Polar metabolites (HILIC positive mode) in suspended particles through depth profiles of the eastern tropical North Pacific oxygen deficient zone and the North Pacific Gyre

Suspended particles, mostly microbial cells, were filtered from seawater at a series of depths. Sampling covered a coastal and an offshore station in the eastern tropical North Pacific oxygen deficient zone, where mid-depth waters contain no detectable oxygen, and an oxygenated station in the North Pacific Gyre. Oxygen deficient zones host distinctive communities, including a secondary chlorophyll maximum of low-light Prochlorococcus below the main chlorophyll peak and low-oxygen-tolerant SAR11 bacteria. Small polar molecules, including osmolytes such as glycine betaine, nucleosides and amino acids, were extracted and measured by hydrophilic interaction chromatography-mass spectrometry in positive ion mode.

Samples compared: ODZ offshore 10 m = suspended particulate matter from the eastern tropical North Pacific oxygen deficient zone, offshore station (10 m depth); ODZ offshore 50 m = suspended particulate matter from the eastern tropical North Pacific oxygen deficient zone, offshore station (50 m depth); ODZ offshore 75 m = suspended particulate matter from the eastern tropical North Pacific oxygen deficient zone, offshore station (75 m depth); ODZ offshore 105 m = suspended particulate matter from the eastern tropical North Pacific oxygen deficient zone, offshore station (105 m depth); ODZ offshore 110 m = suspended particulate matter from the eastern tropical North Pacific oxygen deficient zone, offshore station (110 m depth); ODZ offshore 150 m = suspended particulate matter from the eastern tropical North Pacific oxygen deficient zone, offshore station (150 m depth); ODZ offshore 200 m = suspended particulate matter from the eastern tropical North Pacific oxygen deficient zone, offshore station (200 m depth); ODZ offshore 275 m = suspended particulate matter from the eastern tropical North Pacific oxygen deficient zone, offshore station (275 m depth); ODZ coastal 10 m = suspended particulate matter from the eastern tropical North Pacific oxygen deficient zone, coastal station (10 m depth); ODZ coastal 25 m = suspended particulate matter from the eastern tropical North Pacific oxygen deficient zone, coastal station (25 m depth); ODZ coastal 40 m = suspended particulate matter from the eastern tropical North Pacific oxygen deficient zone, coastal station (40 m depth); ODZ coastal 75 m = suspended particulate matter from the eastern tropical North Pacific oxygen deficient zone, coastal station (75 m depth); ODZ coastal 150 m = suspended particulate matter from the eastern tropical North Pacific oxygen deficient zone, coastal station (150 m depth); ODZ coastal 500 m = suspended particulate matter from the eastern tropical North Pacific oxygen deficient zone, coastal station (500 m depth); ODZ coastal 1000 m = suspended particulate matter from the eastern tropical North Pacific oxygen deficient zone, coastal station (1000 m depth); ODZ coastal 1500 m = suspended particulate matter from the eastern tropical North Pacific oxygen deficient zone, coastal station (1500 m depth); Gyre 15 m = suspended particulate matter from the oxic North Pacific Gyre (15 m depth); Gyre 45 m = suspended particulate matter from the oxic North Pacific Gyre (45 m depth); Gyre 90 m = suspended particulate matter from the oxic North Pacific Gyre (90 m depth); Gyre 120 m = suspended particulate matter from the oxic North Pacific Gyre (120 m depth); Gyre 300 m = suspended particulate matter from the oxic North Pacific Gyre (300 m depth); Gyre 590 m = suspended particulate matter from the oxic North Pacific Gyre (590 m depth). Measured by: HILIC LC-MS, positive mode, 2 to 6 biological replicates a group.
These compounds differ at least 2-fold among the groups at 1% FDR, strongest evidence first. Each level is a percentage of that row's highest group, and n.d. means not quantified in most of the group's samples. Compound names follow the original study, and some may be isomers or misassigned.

Metabolite,ODZ offshore 10 m,ODZ offshore 50 m,ODZ offshore 75 m,ODZ offshore 105 m,ODZ offshore 110 m,ODZ offshore 150 m,ODZ offshore 200 m,ODZ offshore 275 m,ODZ coastal 10 m,ODZ coastal 25 m,ODZ coastal 40 m,ODZ coastal 75 m,ODZ coastal 150 m,ODZ coastal 500 m,ODZ coastal 1000 m,ODZ coastal 1500 m,Gyre 15 m,Gyre 45 m,Gyre 90 m,Gyre 120 m,Gyre 300 m,Gyre 590 m
Adenosine,15,37,19,5,9,6,4,2,100,83,25,15,7,1,1,<1,4,4,5,3,1,<1
Stachydrine,7,23,8,12,9,6,3,2,100,96,26,21,9,1,<1,<1,10,12,8,4,1,1
Guanosine,<1,5,<1,<1,<1,<1,<1,<1,100,34,63,3,1,<1,<1,<1,1,<1,1,<1,<1,<1
Trigonelline,8,29,11,5,2,2,1,1,100,83,31,5,3,<1,<1,<1,12,18,18,8,2,<1
Betaine,19,75,34,33,31,4,1,1,89,100,59,58,5,1,2,2,12,13,22,11,5,2
Cytosine,24,100,30,51,39,15,11,9,67,91,47,96,39,8,4,5,40,40,61,23,10,5
Guanine,40,83,19,26,24,14,10,4,99,76,34,51,28,6,3,5,60,66,100,29,9,8
Glutamic acid,18,35,13,9,13,9,9,8,100,68,24,30,13,7,6,6,15,16,22,10,7,7
Arsenobetaine,31,42,67,77,100,93,75,57,31,28,29,100,89,34,56,24,12,21,30,58,95,54

Most of the varying metabolites, including adenosine, guanosine, stachydrine, trigonelline, glycine betaine and glutamic acid, are highest in the coastal surface waters at 10–25 m. Because amounts are expressed per volume of seawater, these profiles largely follow particle biomass, which is highest near the surface. Arsenobetaine behaves differently: it peaks at intermediate depths, around 110–150 m offshore, 75–150 m at the coastal station and 300 m in the gyre.